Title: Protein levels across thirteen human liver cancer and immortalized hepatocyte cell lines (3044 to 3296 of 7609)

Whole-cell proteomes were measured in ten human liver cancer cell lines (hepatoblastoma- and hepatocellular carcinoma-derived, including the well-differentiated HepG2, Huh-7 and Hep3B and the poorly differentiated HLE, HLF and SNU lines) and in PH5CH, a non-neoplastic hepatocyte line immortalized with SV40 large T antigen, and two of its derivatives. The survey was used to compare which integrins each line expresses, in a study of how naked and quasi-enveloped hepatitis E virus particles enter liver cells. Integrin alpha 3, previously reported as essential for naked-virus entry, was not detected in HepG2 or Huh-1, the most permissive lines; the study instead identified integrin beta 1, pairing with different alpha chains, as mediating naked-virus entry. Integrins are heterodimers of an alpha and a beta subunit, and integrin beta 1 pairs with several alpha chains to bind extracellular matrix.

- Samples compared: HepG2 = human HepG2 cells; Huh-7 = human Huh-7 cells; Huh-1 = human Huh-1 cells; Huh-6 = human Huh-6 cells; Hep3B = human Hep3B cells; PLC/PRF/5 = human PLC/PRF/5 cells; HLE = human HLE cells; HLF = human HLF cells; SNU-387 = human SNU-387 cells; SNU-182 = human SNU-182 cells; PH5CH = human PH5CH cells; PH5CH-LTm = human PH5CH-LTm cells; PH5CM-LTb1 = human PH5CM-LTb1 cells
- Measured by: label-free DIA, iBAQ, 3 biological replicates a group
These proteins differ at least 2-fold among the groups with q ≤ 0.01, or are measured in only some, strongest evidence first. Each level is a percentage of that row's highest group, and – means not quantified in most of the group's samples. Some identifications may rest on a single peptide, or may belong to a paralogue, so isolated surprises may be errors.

Gene,Protein name,HepG2,Huh-7,Huh-1,Huh-6,Hep3B,PLC/PRF/5,HLE,HLF,SNU-387,SNU-182,PH5CH,PH5CH-LTm,PH5CM-LTb1
GINS4,DNA replication complex GINS protein SLD5,24,41,27,24,21,15,77,38,19,19,97,91,100
MIDEAS,Mitotic deacetylase-associated SANT domain protein,64,100,49,52,64,13,48,41,71,42,92,71,88
TMED9,Transmembrane emp24 domain-containing protein 9,74,60,25,100,33,56,33,38,45,56,29,27,25
SFT2D3,Vesicle transport protein SFT2C,64,59,23,31,100,63,21,31,22,44,46,21,4
CSNK1E,Casein kinase I isoform epsilon,18,84,10,31,97,13,42,47,27,54,100,99,96
PSMG2,Proteasome assembly chaperone 2,42,26,63,45,28,100,57,70,53,74,40,51,54
NDUFS4,"NADH dehydrogenase [ubiquinone] iron-sulfur protein 4, mitochondrial",100,37,45,37,24,43,26,25,56,31,28,21,20
TPP2,Tripeptidyl-peptidase 2,42,68,35,42,75,100,20,32,95,67,34,38,36
GLRX3,Glutaredoxin-3,39,38,100,87,28,68,60,61,49,50,45,55,60
VPS36,Vacuolar protein-sorting-associated protein 36,46,48,49,33,13,100,29,53,48,64,35,32,34
DNAJB12,DnaJ homolog subfamily B member 12,36,40,60,59,23,52,54,46,52,27,99,100,87
SIRT1,NAD-dependent protein deacetylase sirtuin-1,43,46,41,53,32,22,72,100,20,74,71,64,63
PPP2R5A,Serine/threonine-protein phosphatase 2A 56 kDa regulatory subunit alpha isoform,30,16,43,26,66,100,36,71,51,38,18,16,20
IKBKB,Inhibitor of nuclear factor kappa-B kinase subunit beta,45,25,37,15,85,100,74,62,49,36,75,51,67
VRK2,Serine/threonine-protein kinase VRK2,51,67,47,100,74,75,72,51,63,74,36,15,21
GRB14,Growth factor receptor-bound protein 14,7,69,73,–,100,34,56,31,–,–,–,12,16
MLEC,Malectin,68,56,81,100,44,50,31,40,60,58,39,32,27
PSMD10,26S proteasome non-ATPase regulatory subunit 10,42,26,28,45,20,83,53,42,41,100,27,17,17
IGF2BP2,Insulin-like growth factor 2 mRNA-binding protein 2,100,75,24,74,78,49,49,39,61,68,47,57,65
IFT22,Intraflagellar transport protein 22 homolog,7,33,8,33,16,14,100,54,67,86,49,42,28
SRCAP,Helicase SRCAP,63,39,23,23,79,18,59,74,37,59,69,100,93
PTX3,Pentraxin-related protein PTX3,–,–,–,–,–,–,51,42,25,35,100,33,63
SYTL1,Synaptotagmin-like protein 1,71,–,–,100,6,–,–,–,–,–,–,–,–
DPH6,Diphthine--ammonia ligase,30,13,100,60,55,61,85,96,16,9,20,22,15
HNRNPUL1,Heterogeneous nuclear ribonucleoprotein U-like protein 1,71,100,83,54,98,76,99,92,78,80,55,44,34
CSF1,Macrophage colony-stimulating factor 1,–,–,2,4,–,–,–,–,100,–,3,–,8
WNT5A,Protein Wnt-5a,–,–,9,–,–,–,35,40,–,100,6,4,–
TMEM128,Transmembrane protein 128,77,39,72,53,14,100,40,51,2,60,21,7,3
DERPC,Decreased expression in renal and prostate cancer protein,40,81,51,53,60,48,74,94,27,100,41,14,9
NHLRC3,NHL repeat-containing protein 3,45,72,34,50,20,100,26,22,17,36,–,–,7
ROCK1,Rho-associated protein kinase 1,25,72,51,38,29,49,92,81,100,38,45,52,47
SURF4,Surfeit locus protein 4,90,100,70,91,67,92,34,38,87,69,37,27,26
MESD,LRP chaperone MESD,69,54,26,50,50,100,26,32,47,33,35,34,35
HEATR3,HEAT repeat-containing protein 3,31,62,84,28,71,93,100,77,30,43,26,36,31
COA3,"Cytochrome c oxidase assembly factor 3 homolog, mitochondrial",64,44,100,43,53,73,61,36,24,41,35,21,12
NCAPG,Condensin complex subunit 3,26,56,46,46,68,46,58,57,51,35,91,98,100
TRAF3,TNF receptor-associated factor 3,9,34,–,8,29,10,22,–,26,100,38,60,66
ADSS1,Adenylosuccinate synthetase isozyme 1,9,–,–,–,–,–,–,–,–,100,2,–,–
KHSRP,Far upstream element-binding protein 2,30,76,26,32,100,16,50,29,46,25,49,48,44
GOT1,"Aspartate aminotransferase, cytoplasmic",58,58,37,40,98,100,34,25,47,24,34,34,37
TMEM59,Transmembrane protein 59,88,85,27,21,25,100,38,32,33,80,11,13,12
ALDH7A1,Alpha-aminoadipic semialdehyde dehydrogenase,100,48,60,34,50,75,42,38,59,98,33,44,34
APMAP,Adipocyte plasma membrane-associated protein,100,44,32,57,27,40,50,44,93,59,46,54,55
FANCI,Fanconi anemia group I protein,18,82,76,100,67,57,66,50,51,26,76,59,69
LYST,Lysosomal-trafficking regulator,–,–,–,–,–,–,100,54,47,–,3,–,–
DACH1,Dachshund homolog 1,–,3,–,–,–,–,–,–,–,100,–,–,–
BAZ1A,Bromodomain adjacent to zinc finger domain protein 1A,27,49,44,73,51,30,15,13,10,100,18,14,20
CDK14,Cyclin-dependent kinase 14,–,12,7,–,16,–,–,–,38,100,34,11,20
MDH1,"Malate dehydrogenase, cytoplasmic",67,54,31,42,76,96,50,46,42,100,33,38,36
DLG1,Disks large homolog 1,72,66,61,100,55,40,33,36,88,67,59,52,44
GON4L,GON-4-like protein,28,48,100,85,74,30,35,40,43,7,59,64,67
CNNM1,Metal transporter CNNM1,–,30,–,–,7,100,–,–,–,–,–,–,2
BCOR,BCL-6 corepressor,51,50,100,–,4,16,71,71,–,20,28,31,58
DOK1,Docking protein 1,–,3,–,–,–,–,–,–,–,100,57,23,37
RARS2,"Probable arginine--tRNA ligase, mitochondrial",100,60,42,57,44,68,35,33,80,30,26,19,16
ARHGAP11A,Rho GTPase-activating protein 11A,5,28,26,29,38,18,26,23,11,9,62,88,100
NDUFB4,NADH dehydrogenase [ubiquinone] 1 beta subcomplex subunit 4,100,58,61,46,60,46,48,38,71,61,43,30,19
MPZL2,Myelin protein zero-like protein 2,100,87,8,76,100,37,–,–,–,–,–,–,–
PAAT,ATPase PAAT,64,52,54,13,64,40,79,100,63,85,87,84,58
TRIM28,Transcription intermediary factor 1-beta,57,97,94,90,100,46,87,96,38,42,75,88,84
WWC2,Protein WWC2,35,23,12,100,21,–,55,59,16,37,20,14,18
TTC4,Tetratricopeptide repeat protein 4,56,37,84,92,21,76,44,44,58,34,81,100,100
NUDT16L1,Tudor-interacting repair regulator protein,59,34,65,100,51,22,37,47,26,54,59,85,68
AURKA,Aurora kinase A,35,46,43,100,49,86,42,64,20,23,74,71,74
PBXIP1,Pre-B-cell leukemia transcription factor-interacting protein 1,41,100,28,87,94,61,38,41,65,28,30,39,38
THNSL1,Threonine synthase-like 1,85,99,86,100,55,30,37,35,39,43,21,19,14
NAPG,Gamma-soluble NSF attachment protein,31,59,46,55,21,91,82,50,93,100,35,33,42
MAD2L1,Mitotic spindle assembly checkpoint protein MAD2A,29,54,40,55,59,38,42,47,25,79,80,100,91
PRSS8,Prostasin,3,4,–,100,1,–,3,5,–,46,2,–,–
ARHGAP10,Rho GTPase-activating protein 10,9,10,10,98,12,28,100,97,28,26,50,58,66
EXT2,Exostosin-2,47,24,36,100,18,46,59,43,16,35,22,21,27
GLRX2,"Glutaredoxin-2, mitochondrial",52,17,25,43,23,100,96,66,13,33,55,38,35
FNDC3A,Fibronectin type-III domain-containing protein 3A,50,39,39,8,21,100,33,37,70,43,15,15,36
STK38,Serine/threonine-protein kinase 38,48,27,59,36,57,85,71,81,78,100,87,84,97
ZNF511,Zinc finger protein 511,42,39,55,42,59,100,81,86,39,11,40,33,40
OBSL1,Obscurin-like protein 1,50,28,14,65,63,20,67,69,100,70,48,49,62
TANGO2,Transport and Golgi organization protein 2 homolog,10,4,–,13,8,–,4,9,24,100,–,–,–
GHITM,Growth hormone-inducible transmembrane protein,67,31,100,63,37,45,19,23,31,53,54,70,78
FTO,Alpha-ketoglutarate-dependent dioxygenase FTO,82,35,54,22,25,21,100,58,92,55,37,46,36
PEDS1,Plasmanylethanolamine desaturase 1,22,18,21,100,15,56,51,87,9,39,46,–,–
POLR2I,DNA-directed RNA polymerase II subunit RPB9,24,58,46,21,72,8,100,47,56,28,68,68,57
NOC2L,Nucleolar complex protein 2 homolog,100,58,93,99,51,85,81,91,28,88,56,46,57
CAPZA2,F-actin-capping protein subunit alpha-2,45,57,30,45,56,100,49,43,75,48,43,36,33
IGFBP4,Insulin-like growth factor-binding protein 4,31,10,12,11,–,15,34,27,44,77,60,100,81
PCSK6,Proprotein convertase subtilisin/kexin type 6,20,100,–,9,23,–,–,–,–,4,–,–,–
FAM241B,Protein FAM241B,14,60,68,99,45,69,49,51,–,74,100,58,64
RAB4B,Ras-related protein Rab-4B,30,36,18,34,66,100,20,25,76,67,29,17,7
MYRF,Myelin regulatory factor,7,9,2,–,66,–,–,38,20,100,55,6,–
PLSCR3,Phospholipid scramblase 3,17,8,31,–,39,17,73,88,72,56,100,51,51
ACTR3,Actin-related protein 3,33,37,38,39,47,33,33,30,100,66,42,46,41
TTPAL,Alpha-tocopherol transfer protein-like,30,12,9,100,3,21,47,32,–,10,20,40,25
FBXL12,F-box/LRR-repeat protein 12,67,84,45,28,90,13,27,22,26,29,45,60,100
ZNF503,Zinc finger protein 503,65,–,–,100,11,–,–,–,–,31,6,4,–
DBI,Acyl-CoA-binding protein,26,100,34,14,68,29,26,12,68,31,48,41,43
TSTD1,Thiosulfate:glutathione sulfurtransferase,–,20,33,–,16,–,–,–,100,–,36,7,14
MEGF8,Multiple epidermal growth factor-like domains protein 8,22,–,–,–,2,–,–,–,–,100,–,–,–
TLE5,TLE family member 5,25,39,64,23,100,11,38,23,56,89,52,54,45
C7orf25,UPF0415 protein C7orf25,6,13,17,38,100,51,52,66,64,61,70,72,51
CEACAM7,Cell adhesion molecule CEACAM7,46,57,8,18,18,–,44,39,69,48,100,26,24
NOB1,RNA-binding protein NOB1,96,58,61,60,42,30,100,76,24,38,58,55,57
MYADM,Myeloid-associated differentiation marker,30,25,32,25,32,38,42,51,100,27,16,13,12
PCM1,Pericentriolar material 1 protein,50,66,31,23,43,100,69,42,30,16,26,37,40
BST2,Bone marrow stromal antigen 2,19,–,–,66,–,66,–,–,–,–,43,100,54
COQ3,"Ubiquinone biosynthesis O-methyltransferase, mitochondrial",59,40,100,62,60,90,86,79,66,23,42,47,40
DLST,"Dihydrolipoyllysine-residue succinyltransferase component of 2-oxoglutarate dehydrogenase complex, mitochondrial",89,35,59,56,54,25,41,43,100,58,55,74,79
CIT,Citron Rho-interacting kinase,11,35,34,77,21,46,100,100,26,17,78,48,44
PLBD2,Putative phospholipase B-like 2,50,53,34,61,32,100,13,29,47,35,28,32,24
RAB3D,Ras-related protein Rab-3D,21,55,24,37,55,66,33,40,69,30,57,95,100
SIRT3,"NAD-dependent protein deacetylase sirtuin-3, mitochondrial",100,20,36,39,55,40,42,41,37,55,27,30,37
PTMS,Parathymosin,9,52,10,26,43,17,100,43,93,31,65,39,31
PLXND1,Plexin-D1,46,51,8,58,46,12,–,–,17,100,50,13,30
ARL1,ADP-ribosylation factor-like protein 1,54,39,88,49,46,100,25,47,40,43,20,8,14
DUSP3,Dual specificity protein phosphatase 3,35,78,25,30,98,50,100,78,33,25,37,44,50
PLEKHH2,Pleckstrin homology domain-containing family H member 2,39,1,–,27,100,26,48,37,–,7,37,–,15
DIABLO,Diablo IAP-binding mitochondrial protein,100,91,25,66,72,94,66,70,79,90,64,68,64
SAMD11,Sterile alpha motif domain-containing protein 11,5,19,3,–,100,–,–,–,–,10,–,–,–
NR2C2AP,Nuclear receptor 2C2-associated protein,21,54,40,27,29,100,46,34,49,27,61,70,60
AKAP10,"A-kinase anchor protein 10, mitochondrial",16,21,73,25,23,26,43,49,28,100,31,23,28
LMNB1,Lamin-B1,64,49,56,46,69,24,67,57,100,36,54,80,73
TCP11L1,T-complex protein 11-like protein 1,28,9,29,20,10,31,44,60,42,100,28,24,32
TMEM40,Transmembrane protein 40,–,–,–,15,–,–,100,93,–,–,25,13,25
MTERF3,"Transcription termination factor 3, mitochondrial",49,20,41,37,26,40,27,23,10,27,43,95,100
ERI1,3'-5' exoribonuclease 1,33,83,64,42,37,26,100,68,32,17,25,21,22
MAP3K2,Mitogen-activated protein kinase kinase kinase 2,21,29,37,25,15,33,52,37,100,77,58,62,95
MT-ND5,NADH-ubiquinone oxidoreductase chain 5,100,24,32,27,22,35,25,30,57,18,22,–,8
GYG1,Glycogenin-1,32,100,46,37,43,58,31,17,66,56,59,87,81
MAD1L1,Mitotic spindle assembly checkpoint protein MAD1,88,58,50,77,94,30,51,49,64,65,92,93,100
UQCRFS1,"Cytochrome b-c1 complex subunit Rieske, mitochondrial",100,58,90,52,26,62,57,57,45,76,54,38,43
COPG1,Coatomer subunit gamma-1,60,67,57,69,58,100,38,40,68,56,34,38,37
CMPK1,UMP-CMP kinase,43,100,64,38,51,73,33,27,65,47,26,30,32
GPT,Alanine aminotransferase 1,32,16,100,–,41,7,–,–,–,–,–,–,–
GNA13,Guanine nucleotide-binding protein subunit alpha-13,55,70,100,61,37,40,60,56,90,34,45,44,48
CLIC6,Chloride intracellular channel protein 6,10,7,4,6,18,9,13,11,17,4,11,100,83
TBCE,Tubulin-specific chaperone E,29,35,45,25,45,100,30,49,17,32,48,43,43
SRGAP2,SLIT-ROBO Rho GTPase-activating protein 2,32,31,18,48,39,19,58,55,100,42,65,61,57
KIF2A,Kinesin-like protein KIF2A,34,72,50,55,46,39,92,88,65,100,61,72,67
FKBP11,Peptidyl-prolyl cis-trans isomerase FKBP11,12,100,32,–,–,22,–,–,30,–,15,13,17
DARS2,"Aspartate--tRNA ligase, mitochondrial",47,34,100,41,60,99,37,61,30,22,67,62,73
ARHGEF26,Rho guanine nucleotide exchange factor 26,–,63,33,62,100,20,4,18,–,10,74,56,35
TAF7,Transcription initiation factor TFIID subunit 7,94,52,77,70,97,21,100,99,74,84,83,91,85
HSPA5,Endoplasmic reticulum chaperone BiP,100,59,28,51,44,55,32,27,47,39,32,43,39
GCDH,"Glutaryl-CoA dehydrogenase, mitochondrial",100,75,43,60,94,42,28,29,69,70,44,68,54
PMS1,PMS1 protein homolog 1,35,40,27,52,45,45,99,100,24,42,59,59,59
RANBP6,Ran-binding protein 6,52,43,10,25,60,49,59,56,67,100,86,69,64
AP3S1,AP-3 complex subunit sigma-1,39,39,43,34,28,43,52,47,100,43,27,37,41
BUB1,Mitotic checkpoint serine/threonine-protein kinase BUB1,24,58,34,61,47,32,52,47,26,21,71,95,100
KHNYN,Protein KHNYN,100,15,44,19,33,38,37,47,38,52,12,6,8
NOPCHAP1,NOP protein chaperone 1,71,56,33,92,42,21,100,63,6,19,70,39,37
UBN2,Ubinuclein-2,44,100,85,54,76,37,9,7,5,27,40,42,48
USP37,Ubiquitin carboxyl-terminal hydrolase 37,19,15,44,12,47,7,41,49,–,–,62,81,100
RFX7,DNA-binding protein RFX7,45,–,27,4,91,–,4,4,–,7,100,63,51
TPM3,Tropomyosin alpha-3 chain,20,39,35,44,61,15,51,34,100,54,51,50,48
SUZ12,Polycomb protein SUZ12,48,68,77,53,59,64,89,100,24,34,63,58,67
GEMIN5,Gem-associated protein 5,76,60,87,74,29,45,92,76,37,79,74,97,100
FNTB,Protein farnesyltransferase subunit beta,93,66,31,58,95,100,20,26,55,51,75,81,88
PTRH1,Peptidyl-tRNA hydrolase,76,16,100,46,18,42,29,34,14,16,13,–,–
ORM2,Alpha-1-acid glycoprotein 2,100,14,26,17,6,–,–,–,–,–,–,–,–
KRI1,Protein KRI1 homolog,25,42,44,24,40,33,41,40,26,39,57,96,100
RAP1GDS1,Rap1 GTPase-GDP dissociation stimulator 1,57,28,40,33,36,36,49,53,60,52,78,93,100
SNTB2,Beta-2-syntrophin,89,89,40,23,34,35,37,52,100,30,46,49,55
EEF1AKMT4,EEF1A lysine methyltransferase 4,10,65,100,50,45,99,31,10,39,20,12,19,19
NR2F2,COUP transcription factor 2,27,54,24,25,13,76,22,18,10,14,100,74,73
METTL13,eEF1A lysine and N-terminal methyltransferase,39,25,88,50,100,59,32,41,27,20,55,52,53
PLXNB1,Plexin-B1,71,90,11,31,73,100,–,–,–,35,6,–,–
SPINDOC,Spindlin interactor and repressor of chromatin-binding protein,44,25,24,40,39,24,52,48,16,51,96,84,100
INSR,Insulin receptor,100,74,48,75,71,60,16,15,59,36,19,20,24
DPH1,2-(3-amino-3-carboxypropyl)histidine synthase subunit 1,33,29,100,58,19,20,42,35,24,18,34,70,50
GCKR,Glucokinase regulatory protein,100,3,39,–,–,74,–,–,–,–,–,–,–
TRPV4,Transient receptor potential cation channel subfamily V member 4,11,55,–,64,100,–,–,–,–,–,–,–,–
SUN1,SUN domain-containing protein 1,34,35,39,38,67,39,67,66,100,54,92,86,72
IPO9,Importin-9,31,43,22,30,100,44,43,65,51,46,74,92,83
CUL4B,Cullin-4B,32,27,33,32,26,46,51,61,44,100,61,63,41
RYBP,RING1 and YY1-binding protein,40,44,13,58,28,10,100,40,42,21,41,42,45
ACAP2,"Arf-GAP with coiled-coil, ANK repeat and PH domain-containing protein 2",30,70,80,24,43,26,38,35,100,59,68,57,56
SPPL2A,Signal peptide peptidase-like 2A,52,70,100,95,61,98,64,61,33,48,51,5,–
ZCCHC4,rRNA N(6)-adenosine-methyltransferase ZCCHC4,32,98,–,23,55,10,99,100,–,15,58,60,63
XPO7,Exportin-7,100,93,30,47,96,87,93,88,78,29,62,81,82
MICA,MHC class I polypeptide-related sequence A,13,–,–,–,11,28,73,100,–,–,66,36,31
EVA1A,Protein eva-1 homolog A,39,–,–,–,12,–,100,63,8,40,23,59,17
PGAP4,GPI-N-acetylgalactosamine transferase PGAP4,–,3,11,–,100,44,25,–,–,–,2,–,–
GOLT1B,Vesicle transport protein GOT1B,53,59,61,52,47,100,37,35,62,46,32,20,21
TSR1,Pre-rRNA-processing protein TSR1 homolog,58,37,100,69,38,45,42,78,17,32,67,60,62
AIDA,"Axin interactor, dorsalization-associated protein",29,70,44,36,45,50,68,65,94,100,61,70,53
CXXC5,CXXC-type zinc finger protein 5,29,43,–,19,61,–,95,100,38,65,–,–,–
ILK,Scaffold protein ILK,42,52,43,59,50,33,81,79,100,56,65,53,61
CCDC88C,Protein Daple,30,46,55,34,100,–,–,–,–,3,–,–,8
SCFD2,Sec1 family domain-containing protein 2,81,45,81,32,34,61,60,59,46,100,28,19,18
CCDC9,Coiled-coil domain-containing protein 9,44,62,62,44,58,73,68,64,100,48,40,33,26
NSMCE3,Non-structural maintenance of chromosomes element 3 homolog,84,12,31,52,38,57,66,73,29,19,91,78,100
PRC1,Protein regulator of cytokinesis 1,26,90,41,100,71,59,56,59,53,17,97,54,52
XRCC3,DNA repair protein XRCC3,16,42,41,45,22,55,87,91,–,11,80,98,100
ITGAV,Integrin alpha-V,17,100,14,23,43,17,47,20,60,36,40,32,45
SIK3,Serine/threonine-protein kinase SIK3,30,30,44,65,28,15,100,84,42,48,25,33,35
PEX3,Peroxisomal biogenesis factor 3,59,62,100,51,67,85,44,51,50,55,29,18,19
ADH5,Alcohol dehydrogenase class-3,100,62,64,28,59,79,35,40,46,59,32,42,35
ASB6,Ankyrin repeat and SOCS box protein 6,–,54,100,28,40,24,75,68,7,63,42,52,41
RAP2B,Ras-related protein Rap-2b,99,46,38,52,86,25,31,19,94,100,69,67,66
PASK,PAS domain-containing serine/threonine-protein kinase,93,13,–,63,95,8,78,100,–,7,69,43,67
USP16,Ubiquitin carboxyl-terminal hydrolase 16,28,30,26,46,44,100,82,76,10,23,54,14,21
ETFRF1,Electron transfer flavoprotein regulatory factor 1,72,23,56,11,24,100,10,26,–,20,–,–,–
RABGEF1,Rab5 GDP/GTP exchange factor,54,45,31,50,88,64,57,59,99,40,100,94,95
PTPMT1,Phosphatidylglycerophosphatase and protein-tyrosine phosphatase 1,77,17,55,91,100,20,29,32,15,18,50,30,33
CDC73,Parafibromin,38,38,41,48,66,45,55,56,35,51,72,100,95
UBE2G1,Ubiquitin-conjugating enzyme E2 G1,27,82,67,24,82,47,51,51,29,28,100,96,95
R3HCC1L,Coiled-coil domain-containing protein R3HCC1L,3,18,13,100,12,9,37,67,7,11,68,14,13
DTX3L,E3 ubiquitin-protein ligase DTX3L,27,52,81,81,25,26,56,46,100,13,91,89,92
UQCC2,Ubiquinol-cytochrome c reductase complex assembly factor 2,100,76,85,21,43,83,70,67,71,67,68,85,71
PCNT,Pericentrin,13,14,38,45,100,75,73,62,35,74,48,27,46
ARF6,ADP-ribosylation factor 6,43,45,61,31,44,28,63,78,100,21,44,42,45
CDH11,Cadherin-11,–,–,–,–,–,–,–,–,7,100,–,–,–
RMDN2,Regulator of microtubule dynamics protein 2,32,18,15,15,2,33,–,–,7,100,8,–,–
CPEB4,Cytoplasmic polyadenylation element-binding protein 4,35,64,52,83,29,56,100,95,11,98,58,13,14
ARG2,"Arginase-2, mitochondrial",30,100,–,44,10,28,5,45,–,–,37,54,67
KMT2D,Histone-lysine N-methyltransferase 2D,38,100,35,59,55,54,48,51,10,50,45,37,39
ETNK1,Ethanolamine kinase 1,36,57,43,22,51,100,33,28,7,16,36,17,30
CYGB,Cytoglobin,–,44,–,–,14,–,–,–,100,–,30,7,–
SLC37A4,Glucose-6-phosphate exchanger SLC37A4,60,60,60,53,60,100,19,28,22,12,19,25,22
HACD3,Very-long-chain (3R)-3-hydroxyacyl-CoA dehydratase 3,83,85,68,89,100,100,29,42,35,86,38,24,30
FNDC3B,Fibronectin type III domain-containing protein 3B,65,86,19,56,71,100,39,35,81,51,49,45,37
MTRF1,"Peptide chain release factor 1, mitochondrial",100,21,30,27,25,98,14,9,12,12,14,–,–
ICMT,Protein-S-isoprenylcysteine O-methyltransferase,39,59,24,80,43,59,84,83,100,37,36,61,58
HADH,"Hydroxyacyl-coenzyme A dehydrogenase, mitochondrial",100,46,36,64,53,54,19,31,57,83,51,61,51
FKBP4,Peptidyl-prolyl cis-trans isomerase FKBP4,48,44,89,83,87,65,53,37,25,48,90,82,100
RAD51,DNA repair protein RAD51 homolog 1,31,56,100,68,55,76,97,87,14,41,97,63,62
ALKBH3,Alpha-ketoglutarate-dependent dioxygenase alkB homolog 3,22,–,63,26,100,–,48,41,37,45,63,29,23
SLC25A6,ADP/ATP translocase 3,51,52,30,68,22,100,43,49,55,47,46,25,38
PARP2,Poly [ADP-ribose] polymerase 2,67,85,100,31,58,23,83,75,17,18,56,44,58
ZNF219,Zinc finger protein 219,60,19,27,100,53,37,19,13,–,24,4,9,8
MORC4,MORC family CW-type zinc finger protein 4,2,–,–,100,4,–,–,–,–,4,–,–,–
FLRT2,Leucine-rich repeat transmembrane protein FLRT2,–,17,–,9,100,13,–,–,7,23,–,–,–
SMIM1,Small integral membrane protein 1,100,6,–,35,23,20,–,–,–,51,6,–,–
BCL9,B-cell CLL/lymphoma 9 protein,–,13,53,22,100,22,47,4,46,40,36,32,31
AUP1,Lipid droplet-regulating VLDL assembly factor AUP1,69,40,62,46,56,100,59,50,43,48,40,25,32
EFR3A,Protein EFR3 homolog A,40,28,34,27,21,29,32,25,100,71,38,43,36
KGD4,Alpha-ketoglutarate dehydrogenase component 4,92,66,91,54,64,82,66,68,73,100,79,34,21
ATPAF1,ATP synthase mitochondrial F1 complex assembly factor 1,66,53,100,49,20,43,78,73,33,36,44,55,47
BPNT1,"3'(2'),5'-bisphosphate nucleotidase 1",48,75,78,23,100,88,29,41,27,70,42,56,55
PHETA1,Sesquipedalian-1,86,100,64,52,78,72,4,5,–,5,7,–,13
CUX1,Protein CASP,32,42,28,24,38,41,23,17,100,94,43,36,30
PAK6,Serine/threonine-protein kinase PAK 6,–,44,2,100,46,–,–,–,–,–,–,79,96
UCKL1,Uridine-cytidine kinase-like 1,70,23,42,44,39,70,62,53,34,100,44,41,45
AK1,Adenylate kinase isoenzyme 1,53,48,100,57,42,22,55,44,81,91,65,68,59
MROH1,Maestro heat-like repeat-containing protein family member 1,30,17,12,100,30,6,11,5,22,38,32,42,55
SDAD1,Protein SDA1 homolog,100,45,77,73,49,74,72,67,24,74,62,95,89
TRUB2,"Pseudouridylate synthase TRUB2, mitochondrial",100,21,59,56,45,80,35,26,10,13,56,48,72
KLF16,Krueppel-like factor 16,38,39,55,49,48,28,9,11,77,12,99,100,74
TANK,TRAF family member-associated NF-kappa-B activator,25,67,30,3,42,45,38,18,100,32,69,74,61
RFC3,Replication factor C subunit 3,47,43,63,49,66,58,72,68,29,40,71,81,100
ANP32B,Acidic leucine-rich nuclear phosphoprotein 32 family member B,66,54,68,69,59,47,51,48,100,38,73,82,79
QARS1,Glutamine--tRNA ligase,79,75,93,57,52,100,58,58,37,73,43,39,42
RTL8A,Retrotransposon Gag-like protein 8A,–,35,9,8,37,21,100,46,32,36,37,–,–
RTF2,Replication termination factor 2,41,23,46,40,25,19,32,47,33,24,55,100,87
SLC35A4,SLC35A4 upstream open reading frame protein,–,32,54,70,48,100,89,98,97,79,65,58,69